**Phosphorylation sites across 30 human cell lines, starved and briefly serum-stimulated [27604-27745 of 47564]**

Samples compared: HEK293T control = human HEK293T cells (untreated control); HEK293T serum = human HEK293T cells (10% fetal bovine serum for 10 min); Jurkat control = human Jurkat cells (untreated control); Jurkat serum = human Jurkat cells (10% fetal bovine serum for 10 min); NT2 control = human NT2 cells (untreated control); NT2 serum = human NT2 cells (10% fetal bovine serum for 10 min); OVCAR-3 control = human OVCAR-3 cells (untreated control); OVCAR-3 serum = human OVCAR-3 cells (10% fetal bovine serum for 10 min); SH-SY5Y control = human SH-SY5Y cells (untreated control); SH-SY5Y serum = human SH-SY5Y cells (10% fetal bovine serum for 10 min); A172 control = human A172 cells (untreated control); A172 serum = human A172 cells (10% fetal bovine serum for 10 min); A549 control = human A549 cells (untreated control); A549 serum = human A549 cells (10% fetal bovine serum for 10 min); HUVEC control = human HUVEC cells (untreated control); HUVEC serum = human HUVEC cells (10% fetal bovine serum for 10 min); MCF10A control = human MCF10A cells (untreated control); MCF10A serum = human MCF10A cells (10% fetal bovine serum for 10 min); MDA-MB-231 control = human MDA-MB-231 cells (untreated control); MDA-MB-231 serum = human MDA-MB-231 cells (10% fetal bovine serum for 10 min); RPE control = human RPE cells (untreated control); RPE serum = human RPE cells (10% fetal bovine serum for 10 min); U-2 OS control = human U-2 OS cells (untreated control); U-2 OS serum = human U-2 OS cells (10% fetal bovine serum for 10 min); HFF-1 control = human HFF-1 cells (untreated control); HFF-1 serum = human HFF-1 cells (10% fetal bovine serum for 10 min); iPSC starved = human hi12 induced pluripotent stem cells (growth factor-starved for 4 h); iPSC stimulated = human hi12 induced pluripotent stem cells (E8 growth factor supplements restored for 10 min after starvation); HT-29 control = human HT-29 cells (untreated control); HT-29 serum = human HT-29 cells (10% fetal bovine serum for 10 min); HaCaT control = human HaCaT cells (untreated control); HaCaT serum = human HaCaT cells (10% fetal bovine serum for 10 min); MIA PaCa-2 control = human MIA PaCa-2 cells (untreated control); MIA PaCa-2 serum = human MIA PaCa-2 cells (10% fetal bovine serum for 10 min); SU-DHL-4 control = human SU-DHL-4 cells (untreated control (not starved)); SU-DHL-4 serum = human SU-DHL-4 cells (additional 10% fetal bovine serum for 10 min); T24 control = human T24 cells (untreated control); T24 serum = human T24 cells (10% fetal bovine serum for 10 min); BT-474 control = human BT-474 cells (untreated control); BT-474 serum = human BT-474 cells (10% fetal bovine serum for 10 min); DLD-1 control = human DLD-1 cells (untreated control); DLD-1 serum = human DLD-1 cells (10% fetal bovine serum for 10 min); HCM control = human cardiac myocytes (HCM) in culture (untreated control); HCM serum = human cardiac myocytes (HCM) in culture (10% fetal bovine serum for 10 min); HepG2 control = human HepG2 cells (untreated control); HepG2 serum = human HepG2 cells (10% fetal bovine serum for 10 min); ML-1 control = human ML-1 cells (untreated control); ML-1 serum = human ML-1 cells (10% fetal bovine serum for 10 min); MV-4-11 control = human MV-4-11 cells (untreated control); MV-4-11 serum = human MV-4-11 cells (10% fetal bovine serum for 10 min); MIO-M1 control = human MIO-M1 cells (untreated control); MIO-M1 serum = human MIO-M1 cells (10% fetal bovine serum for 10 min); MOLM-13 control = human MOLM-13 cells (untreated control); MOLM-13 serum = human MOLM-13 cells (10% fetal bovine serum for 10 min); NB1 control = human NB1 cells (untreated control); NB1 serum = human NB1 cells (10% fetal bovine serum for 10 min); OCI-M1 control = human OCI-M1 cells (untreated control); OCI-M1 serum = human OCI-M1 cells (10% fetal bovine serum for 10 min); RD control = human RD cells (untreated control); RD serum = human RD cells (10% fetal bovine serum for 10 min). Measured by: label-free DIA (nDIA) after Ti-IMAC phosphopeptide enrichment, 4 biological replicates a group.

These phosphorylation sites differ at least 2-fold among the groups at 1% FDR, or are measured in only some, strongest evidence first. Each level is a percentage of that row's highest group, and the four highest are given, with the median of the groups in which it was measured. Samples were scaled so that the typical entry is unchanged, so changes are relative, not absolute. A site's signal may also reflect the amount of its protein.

* KPNA1 S95, Importin subunit alpha-5 [P52294]: MIA PaCa-2 control (100), MIA PaCa-2 serum (85), OVCAR-3 serum (84), OVCAR-3 control (72), median of 24 (29)
* GEMIN2 Y96, Gem-associated protein 2 [O14893]: HepG2 control (100), HepG2 serum (90), MDA-MB-231 serum (38), NB1 control (29), median of 20 (10)
* PLEKHA7 S977, Pleckstrin homology domain-containing family A member 7 [Q6IQ23]: BT-474 serum (100), HaCaT serum (82), HaCaT control (81), BT-474 control (78), median of 20 (20)
* CDC26 S78, Anaphase-promoting complex subunit CDC26 [Q8NHZ8]: OVCAR-3 control (100), OVCAR-3 serum (84), iPSC starved (82), HEK293T serum (73), median of 22 (11)
* CTTN S438, Src substrate cortactin [Q14247]: T24 serum (100), OVCAR-3 serum (34), HCM serum (30), U-2 OS serum (16), median of 18 (7)
* SAMD4A S183, Protein Smaug homolog 1 [Q9UPU9]: RD control (100), U-2 OS serum (61), U-2 OS control (45), RD serum (16), median of 6 (16)
* ZC3H14 S579, Zinc finger CCCH domain-containing protein 14 [Q6PJT7]: MV-4-11 serum (100), MV-4-11 control (92), Jurkat serum (56), Jurkat control (55), median of 22 (31)
* CREB5 S137, Cyclic AMP-responsive element-binding protein 5 [Q02930]: NB1 serum (100), NB1 control (82), U-2 OS serum (41), U-2 OS control (31), median of 8 (18)
* FZD6 S626, Frizzled-6 [O60353]: HUVEC control (100), HaCaT control (74), HUVEC serum (60), MDA-MB-231 control (47), median of 8 (36)
* FBH1 S126, F-box DNA helicase 1 [Q8NFZ0]: MIA PaCa-2 serum (100), MIA PaCa-2 control (67), OCI-M1 serum (66), OCI-M1 control (59), median of 28 (20)
* MISP S335, Mitotic interactor and substrate of PLK1 [Q8IVT2]: A549 control (100), A549 serum (79), OVCAR-3 control (34), DLD-1 control (29), median of 10 (22)
* SHROOM2 T219, Protein Shroom2 [Q13796]: HUVEC serum (100), BT-474 control (58), NT2 control (53), ML-1 control (50), median of 12 (11)
* VPS13B S1815, Intermembrane lipid transfer protein VPS13B [Q7Z7G8]: HUVEC control (100), HFF-1 control (95), HCM serum (69), RPE control (68), median of 54 (31)
* RASIP1 S419, Ras-interacting protein 1 [Q5U651]: HUVEC control (100), HUVEC serum (91), iPSC starved (3), iPSC stimulated (3)
* MON1B S59, Vacuolar fusion protein MON1 homolog B [Q7L1V2]: HaCaT control (100), ML-1 serum (97), SH-SY5Y control (95), T24 serum (87), median of 60 (41)
* MIS18BP1 S914, Mis18-binding protein 1 [Q6P0N0]: Jurkat serum (100), MV-4-11 serum (30), OVCAR-3 serum (27), OCI-M1 serum (26), median of 10 (16)
* PRKD2 S198, Serine/threonine-protein kinase D2 [Q9BZL6]: MCF10A serum (100), MV-4-11 control (81), MV-4-11 serum (78), MCF10A control (65), median of 60 (17)
* U2SURP S34, U2 snRNP-associated SURP motif-containing protein [O15042]: SU-DHL-4 serum (100), SU-DHL-4 control (78), HEK293T serum (64), MDA-MB-231 serum (26), median of 12 (14)
* NSUN2 S456, RNA cytosine C(5)-methyltransferase NSUN2 [Q08J23]: MCF10A control (100), MIA PaCa-2 serum (93), MCF10A serum (89), MIA PaCa-2 control (73), median of 60 (43)
* E2F7 S638, Transcription factor E2F7 [Q96AV8]: T24 serum (100), OVCAR-3 control (53), OVCAR-3 serum (53), Jurkat control (45), median of 10 (24)
* GNL3L S214, Guanine nucleotide-binding protein-like 3-like protein [Q9NVN8]: OVCAR-3 serum (100), OVCAR-3 control (83), Jurkat serum (54), MOLM-13 serum (11), median of 6 (11)
* MAST1 S1119, Microtubule-associated serine/threonine-protein kinase 1 [Q9Y2H9]: NB1 serum (100), SH-SY5Y serum (53), NB1 control (46), SH-SY5Y control (34), median of 10 (8)
* CEP250 S2424, Centrosome-associated protein CEP250 [Q9BV73]: HCM serum (100), SU-DHL-4 serum (71), DLD-1 serum (65), T24 serum (53), median of 18 (14)
* LEMD2 S174, LEM domain-containing protein 2 [Q8NC56]: RPE serum (100), MIO-M1 serum (92), HCM serum (89), MCF10A serum (85), median of 12 (28)
* TTYH2 Y494, Protein tweety homolog 2 [Q9BSA4]: NB1 control (100), MV-4-11 control (64), NB1 serum (44), MV-4-11 serum (40), median of 28 (9)
* ZNF106 T1372, Zinc finger protein 106 [Q9H2Y7]: iPSC stimulated (100), iPSC starved (67), Jurkat serum (46), T24 serum (30), median of 44 (13)
* TUT7 T64, Terminal uridylyltransferase 7 [Q5VYS8]: MDA-MB-231 control (100), A549 control (90), U-2 OS control (87), MIA PaCa-2 control (78), median of 38 (56)
* FSD1 S494, Fibronectin type III and SPRY domain-containing protein 1 [Q9BTV5]: SH-SY5Y serum (100), SH-SY5Y control (94), iPSC starved (62), RD serum (53), median of 14 (35)
* MICAL3 S1152, [F-actin]-monooxygenase MICAL3 [Q7RTP6]: MIA PaCa-2 control (100), MIA PaCa-2 serum (87), SU-DHL-4 control (79), SU-DHL-4 serum (76), median of 16 (31)
* APC S2449, Adenomatous polyposis coli protein [P25054]: HEK293T control (100), T24 control (95), A549 serum (87), OVCAR-3 control (86), median of 38 (34)
* EMSY S209, BRCA2-interacting transcriptional repressor EMSY [Q7Z589]: BT-474 serum (100), BT-474 control (98), HT-29 serum (68), RPE serum (65), median of 60 (40)
* ANXA6 Y30, Annexin A6 [P08133]: MV-4-11 serum (100), SU-DHL-4 serum (69), MV-4-11 control (44), SU-DHL-4 control (38), median of 18 (5)
* EYA3 S262, Protein phosphatase EYA3 [Q99504]: NT2 control (100), NT2 serum (71), Jurkat control (29), OCI-M1 serum (27), median of 8 (26)
* BORCS8 S109, BLOC-1-related complex subunit 8 [Q96FH0]: A172 serum (100), A172 control (90), HUVEC control (72), HUVEC serum (72), median of 12 (11)
* ZNRF2 S80, E3 ubiquitin-protein ligase ZNRF2 [Q8NHG8]: SU-DHL-4 control (100), SU-DHL-4 serum (96), MOLM-13 control (43), MOLM-13 serum (<1)
* ERCC5 S384, DNA excision repair protein ERCC-5 [P28715]: HFF-1 control (100), HaCaT control (99), HaCaT serum (89), HCM serum (85), median of 60 (55)
* INPP5D T1133, Phosphatidylinositol 3,4,5-trisphosphate 5-phosphatase 1 [Q92835]: OCI-M1 serum (100), OCI-M1 control (89), SU-DHL-4 serum (29), SU-DHL-4 control (19), median of 8 (13)
* BAZ2A S613, Bromodomain adjacent to zinc finger domain protein 2A [Q9UIF9]: Jurkat control (100), Jurkat serum (85), HaCaT control (59), U-2 OS control (55), median of 42 (21)
* PAPOLA T644, Poly(A) polymerase alpha [P51003]: MV-4-11 control (100), HEK293T serum (100), HaCaT control (92), MV-4-11 serum (87), median of 32 (22)
* CTNND2 S276, Catenin delta-2 [Q9UQB3]: BT-474 serum (100), BT-474 control (92), NB1 serum (79), NB1 control (73), median of 8 (19)
* PRICKLE2 S463, Prickle-like protein 2 [Q7Z3G6]: MIO-M1 control (100), HFF-1 control (70), HCM control (55), A549 control (39), median of 22 (9)
* CREB5 T61, Cyclic AMP-responsive element-binding protein 5 [Q02930]: U-2 OS serum (100), U-2 OS control (48), NB1 serum (12), HUVEC serum (11), median of 8 (10)
* PPP1R10 T269, Serine/threonine-protein phosphatase 1 regulatory subunit 10 [Q96QC0]: T24 control (100), HaCaT control (94), T24 serum (88), iPSC starved (76), median of 32 (30)
* EIF4G2 T514, Eukaryotic translation initiation factor 4 gamma 2 [P78344]: OVCAR-3 control (100), OVCAR-3 serum (81), iPSC stimulated (20), T24 serum (14), median of 20 (8)
* SCAF1 S724, Splicing factor, arginine/serine-rich 19 [Q9H7N4]: SH-SY5Y control (100), SH-SY5Y serum (68), Jurkat control (7), Jurkat serum (<1)
* ZNF521 T1175, Zinc finger protein 521 [Q96K83]: HCM control (100), RD control (84), RD serum (76), HCM serum (36), median of 12 (20)
* YES1 Y345, Tyrosine-protein kinase Yes [P07947]: HUVEC serum (100), iPSC stimulated (65), MIA PaCa-2 control (64), A172 control (58), median of 40 (24)
* MKI67 S1291, Proliferation marker protein Ki-67 [P46013]: HaCaT serum (100), HaCaT control (99), OVCAR-3 serum (89), OVCAR-3 control (53), median of 18 (10)
* TMEM119 S151, Transmembrane protein 119 [Q4V9L6]: HFF-1 serum (100), MIO-M1 serum (48), HFF-1 control (37), MIO-M1 control (5), median of 6 (5)
* CBFB T80, Core-binding factor subunit beta [Q13951]: MV-4-11 control (100), MV-4-11 serum (97), MOLM-13 control (73), Jurkat control (64), median of 12 (46)
* LONRF2 S114, LON peptidase N-terminal domain and RING finger protein 2 [Q1L5Z9]: OVCAR-3 serum (100), ML-1 serum (64), OVCAR-3 control (52), ML-1 control (51), median of 10 (8)
* SGIP1 T182, SH3-containing GRB2-like protein 3-interacting protein 1 [Q9BQI5]: HFF-1 control (100), HFF-1 serum (76), HUVEC control (21), HCM control (20), median of 16 (12)
* KMT2B S1836, Histone-lysine N-methyltransferase 2B [Q9UMN6]: MV-4-11 serum (100), OCI-M1 control (98), MV-4-11 control (78), U-2 OS control (69), median of 22 (23)
* RPL10 S104, Large ribosomal subunit protein uL16 [P27635]: MOLM-13 serum (100), MOLM-13 control (89), HCM control (54), HCM serum (18), median of 8 (15)
* ARHGEF38 T34, Rho guanine nucleotide exchange factor 38 [Q9NXL2]: HT-29 serum (100), HT-29 control (99), BT-474 serum (73), BT-474 control (66), median of 8 (34)
* SPEN Y1730, Msx2-interacting protein [Q96T58]: MOLM-13 serum (100), MOLM-13 control (89), HEK293T serum (81), MV-4-11 control (76), median of 32 (24)
* PKN2 S3, Serine/threonine-protein kinase N2 [Q16513]: T24 serum (100), U-2 OS serum (100), U-2 OS control (56), ML-1 serum (54), median of 20 (28)
* VPS8 S1338, Vacuolar protein sorting-associated protein 8 homolog [Q8N3P4]: HaCaT control (100), SH-SY5Y serum (69), SH-SY5Y control (63), Jurkat control (54), median of 52 (14)
* SCAMP3 S324, Secretory carrier-associated membrane protein 3 [O14828]: NB1 control (100), NB1 serum (92), SH-SY5Y serum (25), MIO-M1 serum (21), median of 16 (8)
* SYNPO S122, Synaptopodin [Q8N3V7]: SH-SY5Y serum (100), SH-SY5Y control (94), MIO-M1 serum (70), MIO-M1 control (66), median of 6 (66)
* SLF1 S159, SMC5-SMC6 complex localization factor protein 1 [Q9BQI6]: RD control (100), RD serum (81), Jurkat serum (60), OCI-M1 serum (57), median of 16 (22)
* PLCG1 S6, 1-phosphatidylinositol 4,5-bisphosphate phosphodiesterase gamma-1 [P19174]: Jurkat serum (100), Jurkat control (91), RD control (53), T24 control (49), median of 16 (24)
* AFAP1L2 T541, Actin filament-associated protein 1-like 2 [Q8N4X5]: HaCaT control (100), ML-1 control (98), HaCaT serum (93), ML-1 serum (93), median of 18 (10)
* NIPSNAP3A S244, Protein NipSnap homolog 3A [Q9UFN0]: OCI-M1 control (100), RPE control (94), OCI-M1 serum (87), MOLM-13 control (78), median of 12 (53)
* MYL6 T22, Myosin light polypeptide 6 [P60660]: MV-4-11 control (100), MOLM-13 serum (84), MV-4-11 serum (82), HaCaT control (73), median of 16 (32)
* BORCS5 S75, BLOC-1-related complex subunit 5 [Q969J3]: HCM serum (100), HFF-1 serum (89), RPE serum (89), NB1 serum (84), median of 52 (43)
* PDIA6 S88, Protein disulfide-isomerase A6 [Q15084]: OVCAR-3 control (100), OVCAR-3 serum (87), HepG2 control (64), HT-29 control (60), median of 22 (13)
* PAN3 S211, PAN2-PAN3 deadenylation complex subunit PAN3 [Q58A45]: MOLM-13 serum (100), MOLM-13 control (92), iPSC stimulated (85), iPSC starved (61), median of 16 (31)
* TDRD6 S1212, Tudor domain-containing protein 6 [O60522]: BT-474 control (100), BT-474 serum (<1)
* NOTCH2 T1830, Neurogenic locus notch homolog protein 2 [Q04721]: MIO-M1 control (100), HFF-1 control (34), DLD-1 control (30), RPE control (30), median of 26 (6)
* LIN37 T167, Protein lin-37 homolog [Q96GY3]: OCI-M1 control (100), T24 control (79), OCI-M1 serum (77), OVCAR-3 control (60), median of 30 (30)
* TTC28 S1380, Tetratricopeptide repeat protein 28 [Q96AY4]: MV-4-11 control (100), ML-1 control (95), RD control (94), SH-SY5Y control (75), median of 12 (37)
* PHTF2 S279, Protein PHTF2 [Q8N3S3]: U-2 OS control (100), U-2 OS serum (97), HFF-1 control (91), A172 serum (53), median of 20 (21)
* CDC42EP5 S22, Cdc42 effector protein 5 [Q6NZY7]: HFF-1 serum (100), HFF-1 control (68), OVCAR-3 control (35), HCM serum (30), median of 10 (24)
* PTPN13 S187, Tyrosine-protein phosphatase non-receptor type 13 [Q12923]: ML-1 serum (100), ML-1 control (86), MCF10A control (30), MCF10A serum (29), median of 10 (11)
* WASF1 T323, Actin-binding protein WASF1 [Q92558]: MDA-MB-231 serum (100), MDA-MB-231 control (79), Jurkat serum (15), OVCAR-3 serum (10), median of 10 (5)
* TSC1 T417, Hamartin [Q92574]: Jurkat serum (100), Jurkat control (91), OVCAR-3 serum (50), MV-4-11 control (45), median of 12 (37)
* PPFIA1 S239, Liprin-alpha-1 [Q13136]: HaCaT control (100), HaCaT serum (93), HT-29 serum (71), SU-DHL-4 control (69), median of 60 (21)
* AHCTF1 S1878, Protein ELYS [Q8WYP5]: HEK293T serum (100), MOLM-13 serum (84), OCI-M1 serum (80), OCI-M1 control (80), median of 20 (46)
* BTAF1 S91, TATA-binding protein-associated factor 172 [O14981]: MOLM-13 serum (100), MOLM-13 control (99), OCI-M1 control (74), MV-4-11 control (74), median of 32 (21)
* RPS6KC1 S202, Ribosomal protein S6 kinase delta-1 [Q96S38]: RPE control (100), MV-4-11 serum (73), MV-4-11 control (73), NB1 control (53), median of 14 (23)
* WDR36 S382, WD repeat-containing protein 36 [Q8NI36]: SU-DHL-4 control (100), OCI-M1 serum (94), MOLM-13 serum (88), OCI-M1 control (83), median of 12 (29)
* BPIFB2 S60, BPI fold-containing family B member 2 [Q8N4F0]: HepG2 serum (100), HepG2 control (77), BT-474 control (2), BT-474 serum (1)
* PTPRZ1 T1687, Receptor-type tyrosine-protein phosphatase zeta [P23471]: iPSC starved (100), iPSC stimulated (72), MIO-M1 control (56), NT2 serum (42), median of 8 (35)
* SOWAHA S260, Ankyrin repeat domain-containing protein SOWAHA [Q2M3V2]: HEK293T serum (100), HEK293T control (100), HepG2 serum (73), HepG2 control (65), median of 10 (32)
* MAP2K5 S137, Dual specificity mitogen-activated protein kinase kinase 5 [Q13163]: BT-474 serum (100), RPE serum (90), NB1 serum (66), HUVEC control (55), median of 16 (27)
* PIP5KL1 S15, Phosphatidylinositol 4-phosphate 5-kinase-like protein 1 [Q5T9C9]: ML-1 serum (100), ML-1 control (87), HCM control (75), HCM serum (31), median of 14 (10)
* SP1 S379, Transcription factor Sp1 [P08047]: SU-DHL-4 control (100), SU-DHL-4 serum (55), HT-29 serum (28), NT2 serum (24), median of 10 (13)
* PES1 S30, Pescadillo homolog [O00541]: MOLM-13 serum (100), OCI-M1 serum (91), MOLM-13 control (76), OCI-M1 control (63), median of 12 (16)
* JAZF1 S85, Juxtaposed with another zinc finger protein 1 [Q86VZ6]: HFF-1 serum (100), MIO-M1 serum (52), U-2 OS serum (49), NB1 serum (38), median of 20 (4)
* TCHP S469, Trichoplein keratin filament-binding protein [Q9BT92]: MOLM-13 control (100), MOLM-13 serum (50), MIO-M1 control (47), ML-1 control (47), median of 24 (27)
* TLE4 S419, Transducin-like enhancer protein 4 [Q04727]: A172 serum (100), A172 control (66), RD control (16), RD serum (15), median of 14 (4)
* HOOK2 T230, Protein Hook homolog 2 [Q96ED9]: iPSC starved (100), BT-474 serum (97), iPSC stimulated (96), BT-474 control (95), median of 16 (54)
* SUPT6H S1535, Transcription elongation factor SPT6 [Q7KZ85]: NT2 control (100), NT2 serum (96), MV-4-11 control (92), SU-DHL-4 control (91), median of 60 (45)
* KIT S967, Mast/stem cell growth factor receptor Kit [P10721]: DLD-1 control (100), OCI-M1 control (74), OCI-M1 serum (69), NT2 control (20), median of 6 (20)
* EGFR S1039, Epidermal growth factor receptor [P00533]: MCF10A serum (100), MCF10A control (22), ML-1 serum (11), OVCAR-3 serum (10), median of 10 (3)
* SLC2A9 S515, Solute carrier family 2, facilitated glucose transporter member 9 [Q9NRM0]: OVCAR-3 serum (100), OVCAR-3 control (63), HepG2 serum (33), HepG2 control (31), median of 12 (4)
* CTR9 S1097, RNA polymerase-associated protein CTR9 homolog [Q6PD62]: SU-DHL-4 control (100), SU-DHL-4 serum (82), T24 control (50), NT2 control (45), median of 32 (17)
* SYBU S88, Syntabulin [Q9NX95]: OCI-M1 serum (100), OCI-M1 control (97), HT-29 control (68), OVCAR-3 control (61), median of 22 (17)
* C6orf132 S350, Uncharacterized protein C6orf132 [Q5T0Z8]: OVCAR-3 control (100), OVCAR-3 serum (70), DLD-1 serum (15), HaCaT control (3), median of 6 (3)
* COBL S61, Protein cordon-bleu [O75128]: BT-474 control (100), BT-474 serum (63), RD control (40), HaCaT control (13), median of 6 (13)
* AFDN S256, Afadin [P55196]: HepG2 serum (100), HepG2 control (87), RD control (74), iPSC stimulated (41), median of 14 (14)
* KANK2 S172, KN motif and ankyrin repeat domain-containing protein 2 [Q63ZY3]: HFF-1 control (100), RPE control (55), HFF-1 serum (50), T24 serum (40), median of 28 (10)
* CARD10 S520, Caspase recruitment domain-containing protein 10 [Q9BWT7]: HUVEC serum (100), HUVEC control (67), HCM serum (45), OVCAR-3 serum (8), median of 6 (8)
* NUP153 S240, Nuclear pore complex protein Nup153 [P49790]: MIA PaCa-2 serum (100), MOLM-13 serum (92), MIA PaCa-2 control (89), MOLM-13 control (88), median of 46 (57)
* NDUFB4 S26, NADH dehydrogenase [ubiquinone] 1 beta subcomplex subunit 4 [O95168]: OCI-M1 control (100), HUVEC serum (89), OCI-M1 serum (74), RPE serum (73), median of 48 (26)
* DHX8 S129, ATP-dependent RNA helicase DHX8 [Q14562]: DLD-1 control (100), RD serum (78), HepG2 control (74), MV-4-11 control (70), median of 30 (22)
* CLSPN S516, Claspin [Q9HAW4]: SH-SY5Y serum (100), NT2 serum (96), U-2 OS serum (51), HEK293T serum (48), median of 24 (15)
* EPN1 T462, Epsin-1 [Q9Y6I3]: HFF-1 serum (100), HFF-1 control (99), RPE control (56), HUVEC serum (54), median of 44 (12)
* MED29 S137, Mediator of RNA polymerase II transcription subunit 29 [Q9NX70]: MV-4-11 control (100), MV-4-11 serum (82), OCI-M1 control (64), MOLM-13 control (58), median of 6 (58)
* NASP S344, Nuclear autoantigenic sperm protein [P49321]: U-2 OS serum (100), U-2 OS control (38), iPSC stimulated (24), iPSC starved (<1)
* MYOF T172, Myoferlin [Q9NZM1]: HFF-1 control (100), HCM control (52), HFF-1 serum (45), HUVEC control (39), median of 22 (14)
* SPPL2B S583, Signal peptide peptidase-like 2B [Q8TCT7]: HUVEC serum (100), A172 control (91), HUVEC control (82), Jurkat control (62), median of 28 (24)
* KIAA0232 S712, Uncharacterized protein KIAA0232 [Q92628]: MV-4-11 serum (100), MV-4-11 control (87), NB1 control (76), Jurkat serum (59), median of 22 (24)
* UBR7 S354, Putative E3 ubiquitin-protein ligase UBR7 [Q8N806]: SU-DHL-4 control (100), SU-DHL-4 serum (97), DLD-1 control (55), DLD-1 serum (55), median of 18 (43)
* SLC4A7 S266, Sodium bicarbonate cotransporter 3 [Q9Y6M7]: HCM serum (100), HCM control (91), HFF-1 serum (65), HUVEC control (37), median of 14 (12)
* UBTF S364, Nucleolar transcription factor 1 [P17480]: SU-DHL-4 serum (100), SU-DHL-4 control (62), OCI-M1 serum (42), OCI-M1 control (41), median of 20 (8)
* NRK T35, Nik-related protein kinase [Q7Z2Y5]: BT-474 control (100), ML-1 control (90), BT-474 serum (78), ML-1 serum (58), median of 8 (19)
* PRR12 T574, Proline-rich protein 12 [Q9ULL5]: SH-SY5Y serum (100), SH-SY5Y control (89), MIO-M1 control (76), MV-4-11 control (68), median of 40 (38)
* SLC7A3 S618, Cationic amino acid transporter 3 [Q8WY07]: iPSC stimulated (100), iPSC starved (64), NT2 serum (61), NT2 control (30), median of 6 (30)
* PHF12 S131, PHD finger protein 12 [Q96QT6]: OVCAR-3 control (100), OVCAR-3 serum (89), BT-474 control (81), BT-474 serum (80), median of 58 (45)
* RBMS2 S7, RNA-binding motif, single-stranded-interacting protein 2 [Q15434]: HUVEC serum (100), MCF10A serum (58), ML-1 serum (40), OVCAR-3 serum (20), median of 10 (7)
* WBP1L S159, WW domain binding protein 1-like [Q9NX94]: HUVEC control (100), HCM control (88), HCM serum (81), HUVEC serum (80), median of 12 (13)
* TCOF1 S107, Treacle protein [Q13428]: DLD-1 serum (100), MCF10A serum (83), HepG2 serum (57), MCF10A control (36), median of 14 (15)
* FOXO1 S319, Forkhead box protein O1 [Q12778]: SU-DHL-4 serum (100), SU-DHL-4 control (76), MCF10A control (47), HaCaT serum (45), median of 18 (18)
* SUPT6H T1532, Transcription elongation factor SPT6 [Q7KZ85]: NT2 control (100), NT2 serum (94), HepG2 control (94), SH-SY5Y control (89), median of 60 (43)
* LSR S556, Lipolysis-stimulated lipoprotein receptor [Q86X29]: OVCAR-3 control (100), OVCAR-3 serum (92), HepG2 control (47), HT-29 control (43), median of 22 (24)
* MED16 T571, Mediator of RNA polymerase II transcription subunit 16 [Q9Y2X0]: Jurkat serum (100), MOLM-13 control (87), OCI-M1 control (86), Jurkat control (74), median of 34 (35)
* MRTFB S863, Myocardin-related transcription factor B [Q9ULH7]: U-2 OS control (100), A549 control (85), A549 serum (57), MIA PaCa-2 control (4), median of 6 (4)
* MEX3B T273, RNA-binding protein MEX3B [Q6ZN04]: SH-SY5Y serum (100), HUVEC serum (81), NB1 control (72), SH-SY5Y control (69), median of 12 (27)
* ZFP36L2 S265, mRNA decay activator protein ZFP36L2 [P47974]: U-2 OS serum (100), MDA-MB-231 serum (67), HepG2 serum (28), T24 serum (28), median of 12 (23)
* PRR12 S570, Proline-rich protein 12 [Q9ULL5]: HFF-1 control (100), HFF-1 serum (80), iPSC starved (57), HCM serum (55), median of 56 (30)
* SULT1A1 S253, Sulfotransferase 1A1 [P50225]: HepG2 serum (100), HepG2 control (58), ML-1 control (21), MV-4-11 control (5), median of 8 (5)
* ZNF638 S510, Zinc finger protein 638 [Q14966]: SH-SY5Y control (100), NT2 control (95), U-2 OS control (93), RD control (90), median of 60 (53)
* ZNF638 S508, Zinc finger protein 638 [Q14966]: SH-SY5Y control (100), NT2 control (95), U-2 OS control (93), RD control (90), median of 60 (53)
* CDK2 T160, Cyclin-dependent kinase 2 [P24941]: U-2 OS serum (100), HEK293T serum (78), U-2 OS control (71), iPSC stimulated (70), median of 52 (31)
* PRKCG T674, Protein kinase C gamma type [P05129]: iPSC stimulated (100), A172 serum (57), iPSC starved (49), OVCAR-3 serum (32), median of 8 (32)
* ZNF281 S785, Zinc finger protein 281 [Q9Y2X9]: NT2 control (100), NT2 serum (89), iPSC starved (82), iPSC stimulated (43), median of 14 (10)
* KIF18A S684, Kinesin-like protein KIF18A [Q8NI77]: MDA-MB-231 control (100), MDA-MB-231 serum (97), Jurkat control (39), Jurkat serum (39), median of 46 (17)
* RIF1 S1873, Telomere-associated protein RIF1 [Q5UIP0]: HaCaT serum (100), OVCAR-3 control (80), Jurkat control (77), MIA PaCa-2 serum (66), median of 20 (42)
* BDKRB2 S366, B2 bradykinin receptor [P30411]: HFF-1 control (100), A549 serum (62), A549 control (3), DLD-1 serum (3), median of 6 (3)
* JPH2 T618, Junctophilin-2 [Q9BR39]: MIO-M1 control (100), MIO-M1 serum (63), T24 control (6), T24 serum (4), median of 6 (4)